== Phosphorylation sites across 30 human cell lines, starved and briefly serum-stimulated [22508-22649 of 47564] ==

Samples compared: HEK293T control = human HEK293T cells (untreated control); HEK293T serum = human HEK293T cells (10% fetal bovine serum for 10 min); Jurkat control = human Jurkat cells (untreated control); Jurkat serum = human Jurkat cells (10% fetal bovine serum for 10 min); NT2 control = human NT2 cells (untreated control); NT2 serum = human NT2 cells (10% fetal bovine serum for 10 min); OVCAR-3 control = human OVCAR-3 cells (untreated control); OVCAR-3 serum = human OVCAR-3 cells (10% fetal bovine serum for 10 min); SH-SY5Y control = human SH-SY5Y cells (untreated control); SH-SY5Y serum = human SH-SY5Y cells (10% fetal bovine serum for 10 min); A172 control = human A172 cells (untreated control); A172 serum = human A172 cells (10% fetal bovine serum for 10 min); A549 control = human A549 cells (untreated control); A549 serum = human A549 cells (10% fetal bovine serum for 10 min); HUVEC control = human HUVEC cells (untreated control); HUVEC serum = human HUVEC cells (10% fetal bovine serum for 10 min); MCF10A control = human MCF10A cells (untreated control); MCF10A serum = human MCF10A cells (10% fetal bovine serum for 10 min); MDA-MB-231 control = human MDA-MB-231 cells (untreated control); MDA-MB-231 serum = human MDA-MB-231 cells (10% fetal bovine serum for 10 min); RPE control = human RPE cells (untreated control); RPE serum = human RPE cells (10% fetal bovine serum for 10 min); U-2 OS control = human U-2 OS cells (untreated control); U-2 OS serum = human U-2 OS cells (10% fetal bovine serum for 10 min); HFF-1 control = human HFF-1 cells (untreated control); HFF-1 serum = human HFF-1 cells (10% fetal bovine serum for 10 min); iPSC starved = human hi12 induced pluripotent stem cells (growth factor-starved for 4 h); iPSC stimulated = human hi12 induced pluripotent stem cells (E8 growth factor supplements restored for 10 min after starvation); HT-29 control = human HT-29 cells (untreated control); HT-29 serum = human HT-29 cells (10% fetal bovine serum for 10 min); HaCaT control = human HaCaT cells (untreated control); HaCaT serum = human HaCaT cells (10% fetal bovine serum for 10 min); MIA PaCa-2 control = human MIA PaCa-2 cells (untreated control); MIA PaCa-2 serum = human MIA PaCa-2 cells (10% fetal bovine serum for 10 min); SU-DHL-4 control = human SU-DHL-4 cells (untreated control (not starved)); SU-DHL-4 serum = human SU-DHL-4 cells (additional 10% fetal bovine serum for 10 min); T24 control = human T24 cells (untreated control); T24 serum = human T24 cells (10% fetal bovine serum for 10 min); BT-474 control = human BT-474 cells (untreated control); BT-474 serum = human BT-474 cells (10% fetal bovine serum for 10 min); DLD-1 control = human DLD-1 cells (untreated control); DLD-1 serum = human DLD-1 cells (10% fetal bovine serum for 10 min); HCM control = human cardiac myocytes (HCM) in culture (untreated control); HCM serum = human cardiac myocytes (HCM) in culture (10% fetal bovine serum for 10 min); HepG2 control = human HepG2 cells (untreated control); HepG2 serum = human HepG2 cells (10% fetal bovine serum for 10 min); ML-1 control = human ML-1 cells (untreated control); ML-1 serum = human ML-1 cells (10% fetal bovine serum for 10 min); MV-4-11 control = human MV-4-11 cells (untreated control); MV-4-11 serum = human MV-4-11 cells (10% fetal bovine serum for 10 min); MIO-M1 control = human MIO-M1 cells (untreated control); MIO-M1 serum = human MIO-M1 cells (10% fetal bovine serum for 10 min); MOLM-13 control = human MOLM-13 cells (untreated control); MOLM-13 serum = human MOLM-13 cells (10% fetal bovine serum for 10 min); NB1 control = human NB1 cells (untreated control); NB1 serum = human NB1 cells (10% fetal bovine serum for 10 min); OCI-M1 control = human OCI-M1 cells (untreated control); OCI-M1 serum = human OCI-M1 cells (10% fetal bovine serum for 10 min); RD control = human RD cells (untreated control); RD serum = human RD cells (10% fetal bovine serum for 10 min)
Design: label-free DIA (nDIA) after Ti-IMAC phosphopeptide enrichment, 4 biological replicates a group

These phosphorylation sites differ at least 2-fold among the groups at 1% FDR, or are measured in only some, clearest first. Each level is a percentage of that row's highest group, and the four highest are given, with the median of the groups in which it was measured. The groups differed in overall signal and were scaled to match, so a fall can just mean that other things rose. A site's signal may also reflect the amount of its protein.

PNPLA6 T359 Patatin-like phospholipase domain-containing protein 6 [Q8IY17]: Jurkat control (100), SH-SY5Y control (47), Jurkat serum (47), T24 serum (44), median of 34 (21)
CEP164 T578 Centrosomal protein of 164 kDa [Q9UPV0]: SH-SY5Y control (100), SH-SY5Y serum (90), SU-DHL-4 control (79), RD control (43), median of 26 (18)
PSMD11 S49 26S proteasome non-ATPase regulatory subunit 11 [O00231]: Jurkat serum (100), Jurkat control (78), OCI-M1 control (42), OCI-M1 serum (32), median of 12 (14)
NISCH S1284 Nischarin [Q9Y2I1]: SU-DHL-4 serum (100), SU-DHL-4 control (75), Jurkat control (55), MIA PaCa-2 control (38), median of 8 (37)
APC S2374 Adenomatous polyposis coli protein [P25054]: HEK293T control (100), HEK293T serum (76), HCM control (48), RD serum (20), median of 30 (8)
GRB7 S63 Growth factor receptor-bound protein 7 [Q14451]: BT-474 control (100), BT-474 serum (75), HepG2 serum (16), HepG2 control (11), median of 6 (11)
FOXO3B S19 Forkhead box protein O3B [A0A2Z4LIS9]: SH-SY5Y control (100), SH-SY5Y serum (94), NB1 serum (57), NB1 control (56), median of 24 (13)
UBR5 S2028 E3 ubiquitin-protein ligase UBR5 [O95071]: SU-DHL-4 serum (100), SU-DHL-4 control (95), HepG2 serum (79), HepG2 control (72), median of 56 (34)
NIPBL S318 Nipped-B-like protein [Q6KC79]: MOLM-13 control (100), SH-SY5Y serum (98), MV-4-11 control (90), SH-SY5Y control (86), median of 60 (34)
SYN3 S419 Synapsin-3 [O14994]: iPSC starved (100), iPSC stimulated (80), HEK293T control (36), HEK293T serum (36), median of 8 (25)
SRRM2 T1844 Serine/arginine repetitive matrix protein 2 [Q9UQ35]: SU-DHL-4 control (100), SU-DHL-4 serum (94), HaCaT control (60), MIA PaCa-2 serum (37), median of 22 (17)
INF2 S1077 Inverted formin-2 [Q27J81]: RPE serum (100), DLD-1 control (81), DLD-1 serum (75), RPE control (64), median of 14 (52)
HERC1 S2723 Probable E3 ubiquitin-protein ligase HERC1 [Q15751]: Jurkat control (100), Jurkat serum (95), HaCaT control (58), OCI-M1 control (47), median of 42 (21)
TSC22D4 S104 TSC22 domain family protein 4 [Q9Y3Q8]: MIO-M1 serum (100), ML-1 serum (86), MIA PaCa-2 control (71), MCF10A serum (61), median of 24 (13)
CCDC106 S130 Coiled-coil domain-containing protein 106 [Q9BWC9]: OCI-M1 serum (100), OCI-M1 control (94), MV-4-11 control (73), MV-4-11 serum (72), median of 30 (17)
DNAJA1 S112 DnaJ homolog subfamily A member 1 [P31689]: HepG2 control (100), HepG2 serum (81), A549 control (56), DLD-1 control (55), median of 54 (27)
TP53INP1 S153 Tumor protein p53-inducible nuclear protein 1 [Q96A56]: SU-DHL-4 control (100), SU-DHL-4 serum (93), OCI-M1 control (4), OCI-M1 serum (3), median of 8 (2)
ELFN1 S623 Protein ELFN1 [P0C7U0]: U-2 OS control (100), U-2 OS serum (90), RD control (12), A172 control (9), median of 16 (5)
CARHSP1 S52 Calcium-regulated heat-stable protein 1 [Q9Y2V2]: HFF-1 serum (100), HepG2 serum (98), A172 serum (83), A172 control (78), median of 60 (44)
CYB5R3 S174 NADH-cytochrome b5 reductase 3 [P00387]: HepG2 control (100), HepG2 serum (68), NB1 control (43), A172 control (40), median of 24 (11)
MAP1A Y2035 Microtubule-associated protein 1A [P78559]: HFF-1 control (100), HFF-1 serum (83), HCM control (51), U-2 OS control (43), median of 16 (9)
ARHGAP39 S587 Rho GTPase-activating protein 39 [Q9C0H5]: MDA-MB-231 serum (100), NT2 serum (82), MDA-MB-231 control (76), BT-474 serum (75), median of 36 (32)
DCP1A S319 mRNA-decapping enzyme 1A [Q9NPI6]: NB1 control (100), NB1 serum (79), MV-4-11 serum (56), MIA PaCa-2 control (55), median of 60 (20)
ZNF335 S1007 Zinc finger protein 335 [Q9H4Z2]: NT2 control (100), T24 control (84), HaCaT serum (79), NT2 serum (69), median of 56 (33)
CRKL Y207 Crk-like protein [P46109]: U-2 OS serum (100), HCM serum (90), HCM control (89), U-2 OS control (85), median of 56 (34)
ZNF354A T185 Zinc finger protein 354A [O60765]: BT-474 control (100), T24 control (88), SU-DHL-4 control (72), SH-SY5Y control (64), median of 44 (27)
UNKL S15 Putative E3 ubiquitin-protein ligase UNKL [Q9H9P5]: HFF-1 control (100), HFF-1 serum (87), MIO-M1 serum (83), RPE control (78), median of 60 (35)
YJU2B S362 Probable splicing factor YJU2B [P13994]: BT-474 serum (100), BT-474 control (97), OCI-M1 serum (91), OCI-M1 control (86), median of 60 (38)
RANBP2 T1644 E3 SUMO-protein ligase RanBP2 [P49792]: iPSC starved (100), iPSC stimulated (79), HaCaT serum (52), HaCaT control (50), median of 46 (23)
SRRM2 S2692 Serine/arginine repetitive matrix protein 2 [Q9UQ35]: MIA PaCa-2 serum (100), MCF10A serum (77), MIA PaCa-2 control (74), MCF10A control (72), median of 60 (43)
ENO3 S40 Beta-enolase [P13929]: ML-1 control (100), ML-1 serum (88), MCF10A control (72), HCM serum (61), median of 58 (22)
CTNND2 S438 Catenin delta-2 [Q9UQB3]: BT-474 control (100), BT-474 serum (39), MIO-M1 serum (27), MIO-M1 control (5), median of 8 (2)
BAG3 S275 BAG family molecular chaperone regulator 3 [O95817]: A172 control (100), MCF10A control (87), ML-1 control (86), A172 serum (77), median of 52 (36)
FLG S2129 Filaggrin [P20930]: OVCAR-3 serum (100), OVCAR-3 control (99), HaCaT control (15), HaCaT serum (10), median of 6 (10)
RAPGEF2 S1256 Rap guanine nucleotide exchange factor 2 [Q9Y4G8]: HUVEC serum (100), HUVEC control (70), RPE serum (65), RPE control (56), median of 26 (20)
RPAIN S7 RPA-interacting protein [Q86UA6]: MDA-MB-231 control (100), iPSC starved (94), SH-SY5Y control (87), NT2 control (86), median of 54 (44)
ZNF609 S804 Zinc finger protein 609 [O15014]: SH-SY5Y control (100), SH-SY5Y serum (91), HaCaT control (69), HT-29 control (68), median of 60 (35)
ALDOA S36 Fructose-bisphosphate aldolase A [P04075]: HFF-1 control (100), HCM control (97), HFF-1 serum (81), ML-1 control (75), median of 60 (26)
UBA1 S628 Ubiquitin-like modifier-activating enzyme 1 [P22314]: ML-1 control (100), HT-29 control (78), HT-29 serum (65), OVCAR-3 control (59), median of 20 (16)
PATJ S459 InaD-like protein [Q8NI35]: HaCaT control (100), BT-474 serum (100), HaCaT serum (92), BT-474 control (84), median of 14 (41)
ADGRB1 S1469 Adhesion G protein-coupled receptor B1 [O14514]: U-2 OS control (100), U-2 OS serum (71), NB1 control (57), NB1 serum (56), median of 18 (25)
TCOF1 S583 Treacle protein [Q13428]: NT2 control (100), HEK293T control (95), Jurkat control (90), SH-SY5Y control (87), median of 60 (32)
CHTOP S64 Chromatin target of PRMT1 protein [Q9Y3Y2]: OCI-M1 control (100), OCI-M1 serum (93), MCF10A control (91), NT2 control (90), median of 60 (41)
ARHGAP9 S144 Rho GTPase-activating protein 9 [Q9BRR9]: SU-DHL-4 control (100), SU-DHL-4 serum (96), Jurkat control (53), Jurkat serum (50), median of 10 (21)
MUC5AC S3345 Mucin-5AC [P98088]: HT-29 serum (100), HT-29 control (71), DLD-1 control (3), DLD-1 serum (2), median of 6 (2)
FOXP1 S625 Forkhead box protein P1 [Q9H334]: MOLM-13 serum (100), HUVEC serum (75), HCM serum (68), BT-474 serum (64), median of 28 (13)
NCOA3 S1033 Nuclear receptor coactivator 3 [Q9Y6Q9]: T24 serum (100), BT-474 serum (84), HaCaT serum (32), DLD-1 serum (28), median of 30 (6)
NHSL2 S1017 NHS-like protein 2 [Q5HYW2]: NB1 serum (100), ML-1 serum (83), HCM serum (75), NB1 control (57), median of 8 (27)
GPATCH8 S301 G patch domain-containing protein 8 [Q9UKJ3]: HepG2 control (100), HT-29 control (96), HCM control (89), HepG2 serum (62), median of 22 (32)
GAREM2 S784 GRB2-associated and regulator of MAPK protein 2 [Q75VX8]: SH-SY5Y serum (100), SH-SY5Y control (75), U-2 OS serum (48), NT2 control (43), median of 16 (20)
SRRM2 S536 Serine/arginine repetitive matrix protein 2 [Q9UQ35]: HEK293T control (100), NT2 control (93), Jurkat control (77), MIA PaCa-2 control (76), median of 60 (43)
SRRM2 S534 Serine/arginine repetitive matrix protein 2 [Q9UQ35]: HEK293T control (100), NT2 control (93), Jurkat control (77), MIA PaCa-2 control (76), median of 60 (43)
GEMIN5 S624 Gem-associated protein 5 [Q8TEQ6]: MIA PaCa-2 control (100), MIA PaCa-2 serum (95), DLD-1 control (53), DLD-1 serum (52), median of 42 (16)
CRTC2 T462 CREB-regulated transcription coactivator 2 [Q53ET0]: MCF10A serum (100), MIA PaCa-2 serum (20), MIA PaCa-2 control (18), HEK293T control (15), median of 6 (15)
PCDHGC3 T788 Protocadherin gamma-C3 [Q9UN70]: MIO-M1 control (100), ML-1 control (97), MIO-M1 serum (67), RD control (58), median of 16 (16)
CEP350 S695 Centrosome-associated protein 350 [Q5VT06]: HaCaT control (100), SU-DHL-4 serum (70), HaCaT serum (69), SU-DHL-4 control (67), median of 18 (13)
KMT2B S861 Histone-lysine N-methyltransferase 2B [Q9UMN6]: MV-4-11 control (100), MV-4-11 serum (98), HT-29 serum (98), MOLM-13 control (97), median of 60 (51)
ZBTB49 S729 Zinc finger and BTB domain-containing protein 49 [Q6ZSB9]: NB1 control (100), NB1 serum (37), DLD-1 control (16), DLD-1 serum (7), median of 6 (7)
DPH5 S171 Diphthine methyl ester synthase [Q9H2P9]: HEK293T control (100), HEK293T serum (81), NT2 control (75), NT2 serum (65), median of 42 (17)
CRYBG2 S491 Beta/gamma crystallin domain-containing protein 2 [Q8N1P7]: DLD-1 serum (100), DLD-1 control (43), MCF10A serum (10), MCF10A control (8), median of 10 (6)
TLN1 S1227 Talin-1 [Q9Y490]: MDA-MB-231 serum (100), MDA-MB-231 control (99), HCM control (98), HCM serum (95), median of 36 (28)
CBARP S378 Voltage-dependent calcium channel beta subunit-associated regulatory protein [Q8N350]: T24 control (100), NT2 serum (82), T24 serum (69), NT2 control (60), median of 30 (14)
PRR12 T738 Proline-rich protein 12 [Q9ULL5]: HT-29 control (100), SH-SY5Y control (94), HT-29 serum (91), RD control (82), median of 60 (35)
BCL9 S62 B-cell CLL/lymphoma 9 protein [O00512]: SH-SY5Y control (100), NT2 control (87), OVCAR-3 control (81), OVCAR-3 serum (48), median of 22 (16)
HIPK1 S9 Homeodomain-interacting protein kinase 1 [Q86Z02]: iPSC starved (100), Jurkat control (96), SU-DHL-4 serum (91), iPSC stimulated (85), median of 48 (31)
MIA2 S1243 Melanoma inhibitory activity protein 2 [Q96PC5]: HepG2 serum (100), HepG2 control (89), MCF10A control (81), RPE control (77), median of 60 (34)
DAGLA S732 Diacylglycerol lipase-alpha [Q9Y4D2]: HepG2 control (100), HepG2 serum (61), BT-474 serum (41), BT-474 control (34), median of 30 (9)
PRAG1 T854 Inactive tyrosine-protein kinase PRAG1 [Q86YV5]: iPSC stimulated (100), U-2 OS control (89), iPSC starved (74), HFF-1 control (55), median of 12 (19)
TFG S50 Protein TFG [Q92734]: MCF10A control (100), MCF10A serum (64), MDA-MB-231 serum (61), MDA-MB-231 control (56), median of 32 (18)
SAFB S288 Scaffold attachment factor B1 [Q15424]: RD serum (100), RD control (94), NT2 control (56), HepG2 control (51), median of 60 (33)
DDX3X S102 ATP-dependent RNA helicase DDX3X [O00571]: ML-1 control (100), SH-SY5Y control (94), OVCAR-3 control (59), SH-SY5Y serum (57), median of 30 (21)
TAF9B T156 Transcription initiation factor TFIID subunit 9B [Q9HBM6]: HEK293T serum (100), RPE control (59), NB1 serum (57), RPE serum (52), median of 18 (23)
LURAP1 S118 Leucine rich adaptor protein 1 [Q96LR2]: T24 serum (100), HCM control (81), NT2 control (80), MCF10A control (79), median of 18 (39)
USO1 S851 General vesicular transport factor p115 [O60763]: iPSC starved (100), iPSC stimulated (85), HUVEC control (84), HUVEC serum (75), median of 52 (8)
TSC2 S1097 Tuberin [P49815]: HFF-1 control (100), HUVEC control (70), HUVEC serum (51), SH-SY5Y control (43), median of 52 (21)
MAP7 S169 Ensconsin [Q14244]: A549 serum (100), A549 control (68), DLD-1 serum (29), iPSC stimulated (23), median of 14 (10)
CDK12 S343 Cyclin-dependent kinase 12 [Q9NYV4]: MIA PaCa-2 control (100), MIA PaCa-2 serum (99), BT-474 control (89), BT-474 serum (79), median of 58 (26)
APPL1 S693 DCC-interacting protein 13-alpha [Q9UKG1]: iPSC stimulated (100), iPSC starved (97), NT2 serum (77), MIA PaCa-2 serum (71), median of 20 (31)
PTPDC1 S392 Protein tyrosine phosphatase domain-containing protein 1 [A2A3K4]: MDA-MB-231 serum (100), MIO-M1 serum (63), HUVEC serum (41), MCF10A serum (39), median of 44 (15)
PLEKHA7 Y470 Pleckstrin homology domain-containing family A member 7 [Q6IQ23]: A549 control (100), U-2 OS control (39), SH-SY5Y control (37), A549 serum (32), median of 24 (9)
PARD3B S352 Partitioning defective 3 homolog B [Q8TEW8]: HFF-1 control (100), A172 control (31), HFF-1 serum (28), OVCAR-3 control (24), median of 10 (16)
INVS S661 Inversin [Q9Y283]: SH-SY5Y control (100), A172 control (97), A172 serum (77), HCM control (72), median of 44 (33)
GIGYF2 S201 GRB10-interacting GYF protein 2 [Q6Y7W6]: T24 serum (100), HaCaT serum (95), OVCAR-3 serum (72), MIA PaCa-2 control (34), median of 16 (26)
NDC80 S15 Kinetochore protein NDC80 homolog [O14777]: U-2 OS control (100), T24 control (75), U-2 OS serum (73), MDA-MB-231 serum (61), median of 42 (26)
CRTC2 S86 CREB-regulated transcription coactivator 2 [Q53ET0]: NB1 control (100), NB1 serum (88), MDA-MB-231 control (78), U-2 OS control (72), median of 16 (31)
MAP7D1 S446 MAP7 domain-containing protein 1 [Q3KQU3]: HUVEC control (100), T24 control (95), MIO-M1 control (94), MDA-MB-231 control (83), median of 46 (34)
BLM S168 RecQ-like DNA helicase BLM [P54132]: T24 control (100), NT2 control (98), U-2 OS control (83), iPSC stimulated (83), median of 14 (52)
OBSL1 S232 Obscurin-like protein 1 [O75147]: RD serum (100), OCI-M1 control (97), OCI-M1 serum (93), RD control (93), median of 24 (37)
GAS2L3 S307 GAS2-like protein 3 [Q86XJ1]: T24 control (100), HaCaT control (97), U-2 OS control (95), U-2 OS serum (94), median of 54 (32)
ANKZF1 T607 tRNA endonuclease ANKZF1 [Q9H8Y5]: HFF-1 control (100), HepG2 serum (98), HepG2 control (88), iPSC stimulated (86), median of 60 (45)
KLRG2 T181 Killer cell lectin-like receptor subfamily G member 2 [A4D1S0]: OVCAR-3 serum (100), OVCAR-3 control (62), NT2 control (34), NT2 serum (32), median of 12 (14)
TANC1 S444 Protein TANC1 [Q9C0D5]: HaCaT control (100), HUVEC serum (52), OCI-M1 serum (33), HEK293T control (17), median of 14 (5)
INTS1 S1327 Integrator complex subunit 1 [Q8N201]: SU-DHL-4 control (100), SU-DHL-4 serum (89), HT-29 serum (81), Jurkat control (79), median of 60 (27)
NFATC4 S334 Nuclear factor of activated T-cells, cytoplasmic 4 [Q14934]: ML-1 serum (100), ML-1 control (95), HFF-1 serum (83), SU-DHL-4 control (78), median of 18 (25)
ANKRD39 S153 Ankyrin repeat domain-containing protein 39 [Q53RE8]: Jurkat control (100), Jurkat serum (97), OCI-M1 control (54), OCI-M1 serum (25), median of 16 (6)
CLASP2 S1013 CLIP-associating protein 2 [O75122]: NB1 serum (100), MOLM-13 control (89), MOLM-13 serum (82), OCI-M1 serum (82), median of 60 (36)
SPATS2 S124 Spermatogenesis-associated serine-rich protein 2 [Q86XZ4]: HUVEC serum (100), HUVEC control (100), HCM serum (30), HCM control (27), median of 26 (9)
FARP1 S433 FERM, ARHGEF and pleckstrin domain-containing protein 1 [Q9Y4F1]: SH-SY5Y control (100), SH-SY5Y serum (59), OVCAR-3 control (26), OVCAR-3 serum (20), median of 14 (5)
RBM10 S797 RNA-binding protein 10 [P98175]: MIA PaCa-2 serum (100), MOLM-13 control (96), MOLM-13 serum (95), OCI-M1 serum (94), median of 60 (62)
NSD3 S424 Histone-lysine N-methyltransferase NSD3 [Q9BZ95]: SH-SY5Y control (100), SH-SY5Y serum (73), A172 serum (66), A172 control (56), median of 48 (31)
RACGAP1 S257 Rac GTPase-activating protein 1 [Q9H0H5]: MIO-M1 serum (100), MIO-M1 control (97), HT-29 control (80), HT-29 serum (79), median of 50 (29)
ACAP3 S388 Arf-GAP with coiled-coil, ANK repeat and PH domain-containing protein 3 [Q96P50]: HFF-1 control (100), MIO-M1 control (67), ML-1 control (60), NB1 control (55), median of 20 (35)
PHF2 S539 Lysine-specific demethylase PHF2 [O75151]: NB1 serum (100), NB1 control (94), HaCaT control (86), RPE control (84), median of 60 (52)
NCF2 S332 Neutrophil cytosol factor 2 [P19878]: MV-4-11 control (100), MV-4-11 serum (86), MOLM-13 control (60), MOLM-13 serum (50), median of 16 (9)
PTK2B Y834 Protein-tyrosine kinase 2-beta [Q14289]: MV-4-11 control (100), SU-DHL-4 serum (88), SU-DHL-4 control (82), MV-4-11 serum (48), median of 14 (8)
PYM1 T25 Partner of Y14 and mago [Q9BRP8]: SU-DHL-4 control (100), HepG2 control (81), SU-DHL-4 serum (76), MIO-M1 control (66), median of 50 (23)
NHSL2 S759 NHS-like protein 2 [Q5HYW2]: ML-1 serum (100), HCM serum (94), HCM control (71), NB1 serum (64), median of 12 (37)
CRYBG2 S474 Beta/gamma crystallin domain-containing protein 2 [Q8N1P7]: DLD-1 serum (100), DLD-1 control (64), MCF10A control (25), MCF10A serum (21), median of 10 (13)
CTBP2 S365 C-terminal-binding protein 2 [P56545]: U-2 OS serum (100), MIA PaCa-2 serum (93), MIA PaCa-2 control (87), MCF10A serum (87), median of 24 (38)
ZMYND8 S756 MYND-type zinc finger-containing chromatin reader ZMYND8 [Q9ULU4]: NT2 control (100), HT-29 control (86), NT2 serum (79), HT-29 serum (77), median of 60 (35)
ARHGEF17 S410 Rho guanine nucleotide exchange factor 17 [Q96PE2]: MV-4-11 serum (100), MV-4-11 control (91), BT-474 control (61), OVCAR-3 serum (55), median of 28 (18)
DPH2 S488 2-(3-amino-3-carboxypropyl)histidine synthase subunit 2 [Q9BQC3]: Jurkat serum (100), Jurkat control (75), MIA PaCa-2 serum (42), MIA PaCa-2 control (37), median of 32 (11)
GIMAP5 S17 GTPase IMAP family member 5 [Q96F15]: Jurkat control (100), Jurkat serum (71), MV-4-11 serum (1), HUVEC control (<1), median of 6 (<1)
DST S3025 Dystonin [Q03001]: HUVEC control (100), HUVEC serum (78), HFF-1 control (48), HCM control (34), median of 18 (15)
WNK1 S2012 Serine/threonine-protein kinase WNK1 [Q9H4A3]: MIA PaCa-2 serum (100), RPE serum (99), A549 control (97), MCF10A control (94), median of 60 (52)
KYAT3 S76 Kynurenine--oxoglutarate transaminase 3 [Q6YP21]: HUVEC control (100), BT-474 control (94), Jurkat serum (80), BT-474 serum (73), median of 38 (15)
LIMD1 S272 and/or S277 LIM domain-containing protein 1 [Q9UGP4]: RPE serum (100), A549 serum (97), RPE control (94), MDA-MB-231 control (82), median of 56 (34)
TCOF1 S1410 Treacle protein [Q13428]: SU-DHL-4 serum (100), SU-DHL-4 control (100), OVCAR-3 serum (48), OVCAR-3 control (44), median of 16 (13)
POLD2 S15 DNA polymerase delta subunit 2 [P49005]: Jurkat serum (100), MOLM-13 control (89), MOLM-13 serum (88), MV-4-11 serum (82), median of 42 (22)
TRIM24 S811 Transcription intermediary factor 1-alpha [O15164]: iPSC stimulated (100), iPSC starved (97), SH-SY5Y control (83), HepG2 control (82), median of 60 (34)
SIRPA Y429 Tyrosine-protein phosphatase non-receptor type substrate 1 [P78324]: A549 control (100), A549 serum (70), RPE serum (44), RPE control (43), median of 26 (10)
TIAM1 T288 Rho guanine nucleotide exchange factor TIAM1 [Q13009]: MDA-MB-231 control (100), NB1 control (75), MDA-MB-231 serum (74), NB1 serum (55), median of 26 (7)
SHROOM2 S132 Protein Shroom2 [Q13796]: BT-474 control (100), BT-474 serum (98), ML-1 serum (89), DLD-1 serum (77), median of 14 (23)
ATXN7L3 S281 Ataxin-7-like protein 3 [Q14CW9]: A549 control (100), NT2 serum (100), SH-SY5Y serum (99), U-2 OS serum (96), median of 60 (54)
EPHA2 Y772 Ephrin type-A receptor 2 [P29317]: T24 serum (100), MCF10A control (80), MCF10A serum (77), HT-29 control (44), median of 18 (24)
SPEN T3139 Msx2-interacting protein [Q96T58]: HEK293T serum (100), HEK293T control (93), SU-DHL-4 control (55), OVCAR-3 control (55), median of 58 (25)
HUWE1 S2535 E3 ubiquitin-protein ligase HUWE1 [Q7Z6Z7]: OVCAR-3 control (100), MDA-MB-231 serum (88), U-2 OS serum (85), HT-29 serum (82), median of 30 (55)
ZC3H6 S1158 Zinc finger CCCH domain-containing protein 6 [P61129]: SU-DHL-4 control (100), SH-SY5Y control (91), SU-DHL-4 serum (88), NT2 control (43), median of 26 (6)
HAPLN4 S111 Hyaluronan and proteoglycan link protein 4 [Q86UW8]: ML-1 serum (100), ML-1 control (96), OVCAR-3 control (75), NT2 control (54), median of 24 (16)
ZC3H11A S132 Zinc finger CCCH domain-containing protein 11A [O75152]: NT2 control (100), Jurkat control (98), Jurkat serum (95), NT2 serum (70), median of 60 (34)
CDK12 S345 Cyclin-dependent kinase 12 [Q9NYV4]: MIA PaCa-2 control (100), MIA PaCa-2 serum (99), BT-474 control (89), BT-474 serum (79), median of 58 (26)
PRRC2C T1965 Protein PRRC2C [Q9Y520]: RD serum (100), OVCAR-3 serum (98), RD control (94), MDA-MB-231 control (85), median of 60 (39)
FRS2 Y306 Fibroblast growth factor receptor substrate 2 [Q8WU20]: iPSC stimulated (100), U-2 OS control (72), HCM control (59), OVCAR-3 control (39), median of 20 (22)
BAP1 S521 Ubiquitin carboxyl-terminal hydrolase BAP1 [Q92560]: HepG2 serum (100), HepG2 control (98), MIO-M1 serum (85), MOLM-13 control (81), median of 58 (57)
SYNJ1 S1053 Synaptojanin-1 [O43426]: HCM serum (100), MIO-M1 serum (67), MDA-MB-231 serum (27), HCM control (23), median of 14 (9)
BMPR2 S681 Bone morphogenetic protein receptor type-2 [Q13873]: HUVEC serum (100), HaCaT control (49), OVCAR-3 serum (43), HUVEC control (35), median of 34 (13)
ZNF407 S952 Zinc finger protein 407 [Q9C0G0]: SU-DHL-4 control (100), SU-DHL-4 serum (95), Jurkat serum (95), BT-474 serum (89), median of 60 (31)
BLM T171 RecQ-like DNA helicase BLM [P54132]: MOLM-13 control (100), MOLM-13 serum (92), Jurkat control (79), Jurkat serum (61), median of 34 (20)
SMARCD3 S175 SWI/SNF-related matrix-associated actin-dependent regulator of chromatin subfamily D member 3 [Q6STE5]: RPE serum (100), A172 serum (87), A172 control (51), U-2 OS serum (47), median of 22 (12)
TNRC18 T1042 Trinucleotide repeat-containing gene 18 protein [O15417]: BT-474 serum (100), MIO-M1 serum (95), DLD-1 serum (66), NB1 serum (62), median of 26 (19)
PKP4 S422 Plakophilin-4 [Q99569]: HepG2 serum (100), HepG2 control (89), HFF-1 serum (82), ML-1 serum (68), median of 22 (23)
PARP4 S407 Protein mono-ADP-ribosyltransferase PARP4 [Q9UKK3]: HUVEC control (100), HUVEC serum (30), HFF-1 control (29), HFF-1 serum (24), median of 18 (13)